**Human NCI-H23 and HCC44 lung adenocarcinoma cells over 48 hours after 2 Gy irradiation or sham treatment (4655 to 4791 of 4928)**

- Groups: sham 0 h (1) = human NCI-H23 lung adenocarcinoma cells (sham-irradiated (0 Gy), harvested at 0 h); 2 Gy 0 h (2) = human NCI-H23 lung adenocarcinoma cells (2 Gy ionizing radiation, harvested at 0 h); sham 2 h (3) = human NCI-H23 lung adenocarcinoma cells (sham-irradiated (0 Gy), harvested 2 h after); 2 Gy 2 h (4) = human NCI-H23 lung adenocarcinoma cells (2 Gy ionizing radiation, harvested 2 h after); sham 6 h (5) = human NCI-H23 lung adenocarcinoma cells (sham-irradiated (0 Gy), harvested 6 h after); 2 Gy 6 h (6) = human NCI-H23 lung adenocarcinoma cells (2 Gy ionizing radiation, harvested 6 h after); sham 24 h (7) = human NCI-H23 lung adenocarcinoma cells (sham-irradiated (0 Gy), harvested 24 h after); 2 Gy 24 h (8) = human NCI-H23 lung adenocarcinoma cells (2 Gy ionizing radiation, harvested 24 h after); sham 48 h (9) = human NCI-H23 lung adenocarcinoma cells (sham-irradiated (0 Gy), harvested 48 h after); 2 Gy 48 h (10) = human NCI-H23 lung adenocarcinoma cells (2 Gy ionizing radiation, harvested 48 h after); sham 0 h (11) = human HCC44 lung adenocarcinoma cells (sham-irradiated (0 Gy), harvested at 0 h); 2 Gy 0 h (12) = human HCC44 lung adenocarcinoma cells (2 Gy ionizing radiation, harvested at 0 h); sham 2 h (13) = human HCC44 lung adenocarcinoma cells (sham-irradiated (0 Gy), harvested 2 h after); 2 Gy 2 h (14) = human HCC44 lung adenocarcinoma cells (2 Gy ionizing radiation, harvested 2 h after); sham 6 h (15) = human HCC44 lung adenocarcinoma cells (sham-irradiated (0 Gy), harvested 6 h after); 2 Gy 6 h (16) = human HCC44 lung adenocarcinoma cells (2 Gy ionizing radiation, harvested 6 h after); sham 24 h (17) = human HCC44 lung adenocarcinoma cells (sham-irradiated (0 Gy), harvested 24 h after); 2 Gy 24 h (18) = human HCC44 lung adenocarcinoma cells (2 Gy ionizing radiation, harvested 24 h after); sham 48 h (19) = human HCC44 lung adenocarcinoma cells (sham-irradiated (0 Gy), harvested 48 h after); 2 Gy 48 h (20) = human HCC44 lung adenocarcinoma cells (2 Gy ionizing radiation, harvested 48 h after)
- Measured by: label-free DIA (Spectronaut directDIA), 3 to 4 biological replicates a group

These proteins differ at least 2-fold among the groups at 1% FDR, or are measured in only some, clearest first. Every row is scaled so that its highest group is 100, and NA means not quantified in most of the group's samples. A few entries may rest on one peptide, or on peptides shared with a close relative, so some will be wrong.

symbol,protein,sham 0 h (1),2 Gy 0 h (2),sham 2 h (3),2 Gy 2 h (4),sham 6 h (5),2 Gy 6 h (6),sham 24 h (7),2 Gy 24 h (8),sham 48 h (9),2 Gy 48 h (10),sham 0 h (11),2 Gy 0 h (12),sham 2 h (13),2 Gy 2 h (14),sham 6 h (15),2 Gy 6 h (16),sham 24 h (17),2 Gy 24 h (18),sham 48 h (19),2 Gy 48 h (20)
SAC3D1,SAC3 domain-containing protein 1,42,59,48,52,52,52,39,43,57,50,72,43,95,78,86,71,100,88,66,97
CLK2,Dual specificity protein kinase CLK2,77,54,88,78,76,58,66,59,73,100,42,61,49,57,57,41,46,45,35,40
RPS7,Small ribosomal subunit protein eS7,58,51,67,74,66,54,54,56,50,48,91,100,96,89,89,86,74,77,62,72
BTF3,Transcription factor BTF3,49,58,74,59,63,68,55,54,51,65,86,85,86,81,84,84,85,63,100,74
CCDC90B,"Coiled-coil domain-containing protein 90B, mitochondrial",73,100,68,58,73,71,65,64,51,63,46,48,41,50,51,45,49,50,57,50
RFX7,DNA-binding protein RFX7,68,57,54,52,59,58,66,62,51,45,74,71,68,71,80,79,86,74,100,92
GTPBP4,GTP-binding protein 4,100,75,94,95,99,80,84,83,85,79,54,60,59,56,67,56,45,59,45,60
SYAP1,Synapse-associated protein 1,72,94,89,81,78,98,92,84,88,100,61,69,50,58,57,56,76,50,71,51
TUT4,Terminal uridylyltransferase 4,52,75,67,75,67,75,73,94,100,100,43,51,52,51,49,56,55,57,54,56
VAMP2,Vesicle-associated membrane protein 2,54,64,62,50,51,50,57,49,45,53,69,86,57,73,73,67,81,74,100,75
TBCK,TBC domain-containing protein kinase-like protein,72,71,88,76,65,72,79,88,88,100,61,69,71,62,56,57,56,45,52,58
DDX20,Probable ATP-dependent RNA helicase DDX20,71,69,94,100,84,90,79,87,80,92,72,69,88,75,70,73,61,55,48,57
GATD3,"Glutamine amidotransferase-like class 1 domain-containing protein 3, mitochondrial",88,94,70,69,79,72,71,74,83,74,48,53,56,64,57,57,68,73,100,96
LRRFIP1,Leucine-rich repeat flightless-interacting protein 1,62,69,95,70,64,89,89,78,83,100,50,54,60,62,57,54,66,54,72,45
NOP16,Nucleolar protein 16,83,38,53,41,39,45,44,37,36,39,75,86,78,74,90,82,87,100,98,86
PMM2,Phosphomannomutase 2,79,66,96,98,77,100,90,96,99,93,55,52,48,56,68,59,72,48,57,47
SRSF4,Serine/arginine-rich splicing factor 4,100,66,72,75,74,77,87,77,96,90,45,64,59,60,59,39,58,73,53,57
GLI4,Zinc finger protein GLI4,48,47,66,49,73,41,NA,56,100,NA,NA,NA,NA,NA,NA,NA,NA,NA,NA,NA
MICOS13,MICOS complex subunit MIC13,84,74,58,63,62,59,57,54,43,53,100,91,82,79,96,79,68,89,81,67
SCAMP2,Secretory carrier-associated membrane protein 2,91,100,92,63,72,76,86,70,68,82,51,55,40,51,57,53,54,53,72,54
UBASH3A,Ubiquitin-associated and SH3 domain-containing protein A,52,44,52,71,73,63,46,52,85,48,71,66,100,70,70,69,50,47,36,43
ERP29,Endoplasmic reticulum resident protein 29,89,100,89,71,83,75,79,74,82,79,49,57,49,58,57,53,63,56,87,67
ARL8B,ADP-ribosylation factor-like protein 8B,66,70,48,47,62,51,48,44,50,44,82,100,65,72,75,71,62,72,60,70
PSMA7,Proteasome subunit alpha type-7,51,54,78,63,56,82,74,85,84,100,42,42,58,56,56,57,72,50,62,43
CACTIN,Splicing factor Cactin,78,54,100,84,73,77,89,83,65,81,51,49,65,57,51,54,53,55,47,55
DCLK1,Serine/threonine-protein kinase DCLK1,38,42,53,74,47,47,44,69,96,100,NA,NA,NA,NA,NA,NA,NA,NA,NA,NA
SAMD4A,Protein Smaug homolog 1,54,67,59,82,72,74,49,46,36,39,75,51,100,71,86,84,57,65,37,49
GMNN,Geminin,53,56,83,60,54,76,68,51,41,48,53,65,72,87,86,100,78,68,71,56
HEATR3,HEAT repeat-containing protein 3,40,42,58,69,53,64,66,78,100,93,51,58,83,64,83,63,80,59,66,57
TP53,Cellular tumor antigen p53,84,77,76,89,78,80,90,100,97,98,NA,NA,NA,35,NA,NA,NA,NA,94,NA
NFXL1,NF-X1-type zinc finger protein NFXL1,89,77,62,88,72,68,68,74,37,57,100,98,95,78,92,95,73,93,75,88
PPP4R2,Serine/threonine-protein phosphatase 4 regulatory subunit 2,48,49,78,62,54,84,80,77,86,100,37,41,62,67,62,62,84,51,61,44
SASS6,Spindle assembly abnormal protein 6 homolog,77,76,87,70,87,100,79,100,52,66,51,44,54,72,48,91,58,54,68,60
TTC23L,Tetratricopeptide repeat protein 23-like,51,55,47,NA,100,62,NA,NA,NA,NA,66,69,62,52,72,66,46,67,27,24
RAET1E,Retinoic acid early transcript 1E,48,46,60,70,38,65,50,56,50,69,100,74,98,94,89,90,81,87,83,91
PAXIP1,PAX-interacting protein 1,98,84,78,81,79,66,100,84,76,81,65,75,43,73,70,52,52,67,61,52
PSMD7,26S proteasome non-ATPase regulatory subunit 7,59,57,80,81,66,77,80,90,97,100,44,48,66,62,62,53,77,49,56,47
ARLN,Sarcoplasmic/endoplasmic reticulum calcium ATPase regulator ARLN,71,69,66,62,73,59,38,46,36,42,74,100,76,84,87,84,50,78,99,89
SEPTIN5,Septin-5,49,70,44,41,57,68,52,76,97,100,NA,NA,NA,NA,NA,NA,NA,NA,NA,NA
WWOX,WW domain-containing oxidoreductase,97,68,76,76,83,90,100,86,87,80,42,NA,45,55,72,66,48,54,73,44
PIN1,Peptidyl-prolyl cis-trans isomerase NIMA-interacting 1,61,74,91,74,86,86,89,83,79,82,50,57,64,76,80,71,93,73,100,100
ITGA5,Integrin alpha-5,57,72,53,51,56,48,55,50,62,60,90,100,71,86,89,79,74,74,91,72
DDX54,ATP-dependent RNA helicase DDX54,100,70,84,66,84,77,90,75,86,66,59,65,47,44,55,52,51,62,57,72
COMMD8,COMM domain-containing protein 8,75,90,100,73,72,94,91,74,87,100,48,55,52,59,56,48,67,52,71,57
BTF3L4,Transcription factor BTF3 homolog 4,59,75,83,70,64,82,73,70,83,100,48,52,57,58,51,51,53,48,71,53
HDDC2,5'-deoxynucleotidase HDDC2,57,46,74,59,47,63,81,91,91,100,57,63,44,50,48,45,66,40,59,48
VDAC3,Non-selective voltage-gated ion channel VDAC3,100,96,81,88,94,85,71,67,62,56,71,64,62,71,63,64,50,64,55,67
RNF6,E3 ubiquitin-protein ligase RNF6,100,NA,NA,NA,48,NA,NA,NA,NA,NA,NA,NA,NA,NA,NA,NA,NA,NA,NA,NA
N4BP2,NEDD4-binding protein 2,42,62,78,85,70,87,41,100,78,98,NA,NA,35,75,NA,NA,NA,NA,NA,NA
NFYC,Nuclear transcription factor Y subunit gamma,80,69,100,59,63,68,68,53,59,53,46,44,43,57,59,44,53,54,70,48
STX3,Syntaxin-3,51,71,55,49,53,57,52,56,46,46,75,85,60,74,80,74,75,82,100,84
PEBP1,Phosphatidylethanolamine-binding protein 1,60,67,91,70,63,70,88,93,96,100,52,44,46,48,59,49,97,60,90,62
ITGB2,Integrin beta-2,58,41,41,36,51,41,40,52,48,38,58,56,66,63,66,66,73,72,100,98
MPP2,MAGUK p55 subfamily member 2,81,82,67,71,83,58,100,55,46,38,NA,NA,NA,NA,NA,NA,NA,NA,NA,NA
HABP4,Intracellular hyaluronan-binding protein 4,59,56,64,52,58,47,64,54,67,73,64,57,62,74,65,64,75,62,100,76
TPM4,Tropomyosin 4,61,75,98,72,67,85,88,82,93,100,53,52,44,59,60,46,80,37,70,37
KMT2D,Histone-lysine N-methyltransferase 2D,87,84,65,59,56,52,77,70,83,74,76,100,39,53,65,39,46,70,65,49
SBNO2,Protein strawberry notch homolog 2,53,46,49,57,68,45,46,44,44,60,68,67,81,78,61,65,61,94,86,100
ZFP36L1,mRNA decay activator protein ZFP36L1,45,59,42,51,44,53,49,44,49,39,94,100,94,83,70,71,40,53,63,40
SREBF1,Sterol regulatory element-binding protein 1,75,73,69,70,89,72,90,76,83,66,51,49,60,62,64,68,73,76,80,100
TRMT6,tRNA (adenine(58)-N(1))-methyltransferase non-catalytic subunit TRM6,46,45,68,66,55,68,65,61,63,66,95,69,100,83,89,85,58,52,57,72
PPP5C,Serine/threonine-protein phosphatase 5,53,49,66,76,53,69,75,82,100,94,72,69,73,74,70,73,98,66,81,69
TBC1D24,TBC1 domain family member 24,94,100,50,79,86,86,81,84,62,70,68,63,60,64,47,50,86,39,65,67
TYMS,Thymidylate synthase,52,45,60,70,66,69,62,63,53,46,59,60,100,86,81,96,91,76,70,74
AP5B1,AP-5 complex subunit beta-1,45,53,44,56,36,61,63,69,69,46,69,54,100,68,71,71,69,78,83,90
BIRC6,Baculoviral IAP repeat containing 6,51,50,65,72,54,68,80,94,100,94,49,47,71,52,52,58,72,49,59,51
TXNRD1,"Thioredoxin reductase 1, cytoplasmic",64,67,90,85,75,87,84,90,100,93,57,62,59,58,62,59,79,52,63,47
CHST14,Carbohydrate sulfotransferase 14,100,96,71,83,97,87,83,75,63,47,93,94,79,86,77,78,70,77,66,86
LSM8,U6 snRNA-associated Sm-like protein LSm8,66,57,94,59,59,100,85,81,58,70,50,53,44,61,57,51,56,62,73,49
F11R,Junctional adhesion molecule A,56,66,56,48,61,56,69,68,80,79,50,54,40,54,53,47,66,66,100,80
ANXA8L1,Annexin A8-like protein 1,38,61,64,57,57,79,67,65,54,NA,86,100,62,65,69,61,78,48,43,45
CYB561A3,Lysosomal membrane ascorbate-dependent ferrireductase CYB561A3,62,65,49,52,61,57,50,52,50,55,95,96,63,74,77,66,88,100,83,80
DTD1,D-aminoacyl-tRNA deacylase 1,40,41,46,43,39,57,51,48,58,70,51,53,61,63,69,65,98,63,100,81
SLC39A8,Metal cation symporter ZIP8,57,62,57,61,53,56,64,65,53,50,78,94,85,72,88,92,83,96,96,100
PIK3CB,"Phosphatidylinositol 4,5-bisphosphate 3-kinase catalytic subunit beta isoform",53,47,64,75,70,69,78,86,98,95,60,62,100,64,88,77,86,98,87,93
JAGN1,Protein jagunal homolog 1,89,81,78,69,84,79,62,60,58,37,95,56,67,71,77,82,78,95,72,100
LIN7C,Protein lin-7 homolog C,52,60,54,45,50,48,56,52,51,55,63,66,52,68,63,61,69,68,100,77
ZFYVE1,Zinc finger FYVE domain-containing protein 1,57,60,58,75,68,74,78,80,100,99,46,45,61,45,46,55,55,57,52,66
WWP1,NEDD4-like E3 ubiquitin-protein ligase WWP1,NA,NA,NA,54,49,43,NA,42,53,72,91,56,96,100,79,72,73,95,79,71
MEIS2,Homeobox protein Meis2,61,56,68,43,48,59,65,50,56,54,54,44,52,57,74,58,70,77,100,81
UEVLD,Ubiquitin-conjugating enzyme E2 variant 3,66,67,84,87,76,91,84,96,100,95,49,51,64,57,52,56,76,64,58,54
FLYWCH2,FLYWCH family member 2,68,73,87,68,71,80,84,90,100,98,49,57,57,69,72,63,79,59,99,71
EZH2,Histone-lysine N-methyltransferase EZH2,91,77,86,100,85,85,75,76,50,45,76,88,92,83,97,81,70,92,55,63
RNASEH2B,Ribonuclease H2 subunit B,38,36,60,56,44,50,54,66,57,66,61,52,100,82,71,87,91,54,85,63
ABCF2,ATP-binding cassette sub-family F member 2,70,70,71,89,75,68,64,65,44,59,86,78,100,79,73,85,57,58,42,55
TRMT2B,tRNA (uracil-5-)-methyltransferase homolog B,81,71,56,67,77,51,51,52,59,50,100,84,85,65,77,72,71,83,49,84
PNPO,Pyridoxine-5'-phosphate oxidase,59,52,66,60,46,58,59,67,58,66,61,65,65,63,74,63,100,71,100,79
EVI5,Ecotropic viral integration site 5 protein homolog,66,52,57,59,41,53,54,60,73,75,62,44,94,58,64,85,100,75,89,92
LAMB2,Laminin subunit beta-2,100,95,86,73,90,93,82,83,79,78,60,47,48,51,47,50,62,69,80,82
SERPINB6,Serpin B6,50,48,72,64,55,70,75,81,94,100,50,51,50,52,53,50,83,46,72,50
HAUS2,HAUS augmin-like complex subunit 2,48,49,59,64,56,68,65,68,71,81,58,55,100,75,77,89,87,71,69,75
KIF14,Kinesin-like protein KIF14,46,50,56,66,59,59,69,84,65,73,88,79,95,75,72,100,60,69,48,60
DDX5,Probable ATP-dependent RNA helicase DDX5,100,68,78,82,87,64,72,65,50,47,92,95,90,79,90,80,60,77,55,65
RPLP1,Large ribosomal subunit protein P1,73,62,70,59,49,62,58,54,44,65,100,98,85,85,93,75,82,66,91,75
NUP153,Nuclear pore complex protein Nup153,100,64,88,78,70,60,80,58,64,49,95,89,88,82,100,93,83,88,82,75
BCKDHB,"2-oxoisovalerate dehydrogenase subunit beta, mitochondrial",62,53,44,53,49,52,52,58,68,58,70,57,59,54,57,60,65,73,83,100
ZNF638,Zinc finger protein 638,100,85,70,68,80,64,88,64,71,45,72,63,45,53,55,48,45,62,47,50
TIA1,Cytotoxic granule associated RNA binding protein TIA1,89,81,72,66,73,63,58,54,43,43,94,95,75,91,100,83,72,87,77,67
HGSNAT,Heparan-alpha-glucosaminide N-acetyltransferase,41,57,41,61,47,67,44,45,81,68,100,45,74,98,80,97,90,81,77,98
NADK,NAD kinase,43,49,62,60,41,68,58,62,75,87,60,57,85,75,70,72,99,71,100,82
YLPM1,YLP motif-containing protein 1,91,83,77,62,71,61,75,52,56,43,96,100,66,79,84,65,60,91,67,72
APOO,MICOS complex subunit MIC26,83,100,77,67,81,75,67,64,73,58,48,45,43,53,53,50,54,54,72,64
PAXBP1,PAX3- and PAX7-binding protein 1,100,54,70,64,61,73,73,70,62,59,52,53,46,55,62,60,49,60,48,45
USP6NL,USP6 N-terminal-like protein,83,80,58,67,82,57,62,48,50,39,86,100,64,66,79,89,61,87,61,69
CLASRP,CLK4-associating serine/arginine rich protein,84,58,76,89,73,81,100,81,83,86,39,51,54,54,50,45,60,59,40,50
USP4,Ubiquitin carboxyl-terminal hydrolase 4,50,53,55,79,54,62,67,84,100,91,60,72,61,47,59,54,79,54,44,39
BAK1,Bcl-2 homologous antagonist/killer,64,81,55,61,65,59,57,49,44,46,90,94,69,84,89,85,76,83,100,85
AHCY,Adenosylhomocysteinase,59,62,76,80,69,85,85,98,100,91,56,47,52,51,50,51,82,46,64,51
WDR6,tRNA (34-2'-O)-methyltransferase regulator WDR6,43,46,55,75,58,58,64,73,61,57,73,69,93,71,72,80,100,77,76,69
OBI1,ORC ubiquitin ligase 1,52,58,63,67,61,69,73,80,100,88,47,52,73,62,64,62,61,62,62,69
ZNF830,Zinc finger protein 830,93,72,100,52,53,72,64,59,53,56,55,49,38,60,59,46,57,52,61,43
WDR91,WD repeat-containing protein 91,66,66,82,74,66,69,71,81,96,100,46,51,62,61,53,51,68,51,58,66
MIF4GD,MIF4G domain-containing protein,52,61,66,57,67,59,60,75,100,80,54,NA,52,43,50,52,60,64,68,70
NELFCD,Negative elongation factor C/D,68,74,100,85,89,93,90,86,93,96,62,49,81,79,74,64,77,65,82,63
HROB,Homologous recombination OB-fold protein,81,78,76,76,84,100,94,98,75,96,56,65,73,66,60,83,64,53,48,48
ESCO2,N-acetyltransferase ESCO2,85,82,79,89,100,88,88,63,78,46,72,82,72,62,52,90,64,93,61,75
WASF1,Actin-binding protein WASF1,48,62,63,51,58,60,68,64,60,72,58,60,69,71,67,63,79,79,100,85
NTAQ1,Protein N-terminal glutamine amidohydrolase,77,41,49,61,62,59,73,79,100,95,NA,NA,NA,NA,NA,NA,NA,NA,NA,NA
AP1AR,AP-1 complex-associated regulatory protein,89,100,100,77,88,88,93,74,74,80,57,63,45,53,53,47,58,51,73,54
PFAS,Phosphoribosylformylglycinamidine synthase,58,60,76,81,67,84,85,100,93,89,56,50,53,51,48,54,85,45,62,49
CAPN1,Calpain-1 catalytic subunit,61,60,61,75,55,70,72,81,90,100,91,86,74,58,71,67,77,54,51,48
RPL6,Large ribosomal subunit protein eL6,50,53,59,66,61,54,55,61,57,55,82,83,100,81,79,85,71,77,59,73
ADRM1,Proteasomal ubiquitin receptor ADRM1,76,68,91,88,68,91,91,95,100,90,80,82,78,73,84,82,89,68,63,44
EEF1D,Elongation factor 1-delta,65,74,100,84,71,87,84,90,79,89,55,61,70,69,60,63,64,47,67,50
ANP32A,Acidic leucine-rich nuclear phosphoprotein 32 family member A,54,55,88,71,63,86,84,82,92,100,44,48,46,52,53,47,82,50,81,49
DIRAS1,GTP-binding protein Di-Ras1,52,81,47,57,66,66,65,83,76,100,NA,NA,NA,NA,NA,NA,NA,NA,NA,NA
TNFRSF10B,Tumor necrosis factor receptor superfamily member 10B,70,91,69,53,52,63,72,64,91,100,49,55,44,50,63,52,42,43,67,54
E2F8,Transcription factor E2F8,77,95,43,100,99,98,85,69,70,54,NA,NA,NA,NA,NA,NA,NA,NA,NA,NA
FANCG,Fanconi anemia group G protein,73,63,77,80,84,89,82,100,90,81,50,44,79,68,68,71,69,57,70,59
CCDC137,Coiled-coil domain-containing protein 137,100,54,71,60,70,60,64,58,49,43,49,61,56,46,66,60,63,56,62,60
POLR2J,DNA-directed RNA polymerase II subunit RPB11-a,84,70,86,72,78,63,100,84,58,66,54,55,46,51,53,54,55,55,52,44
KNOP1,Lysine-rich nucleolar protein 1,90,64,85,70,64,65,70,62,52,47,79,91,73,72,90,84,88,100,95,99
GTF2F2,General transcription factor IIF subunit 2,49,46,63,49,45,54,64,59,57,76,47,50,77,68,67,58,100,63,76,51
XPO5,Exportin-5,58,48,78,71,56,68,59,68,85,98,80,56,90,77,74,77,58,57,72,100
EIF6,Eukaryotic translation initiation factor 6,100,59,70,60,56,62,63,59,53,56,43,46,43,43,46,44,46,47,46,43
SRP19,Signal recognition particle 19 kDa protein,51,63,67,81,46,73,75,77,82,98,50,49,100,48,54,40,66,46,57,63
TFAM,"Transcription factor A, mitochondrial",86,72,70,48,62,51,57,46,45,47,80,68,71,78,81,79,77,100,90,73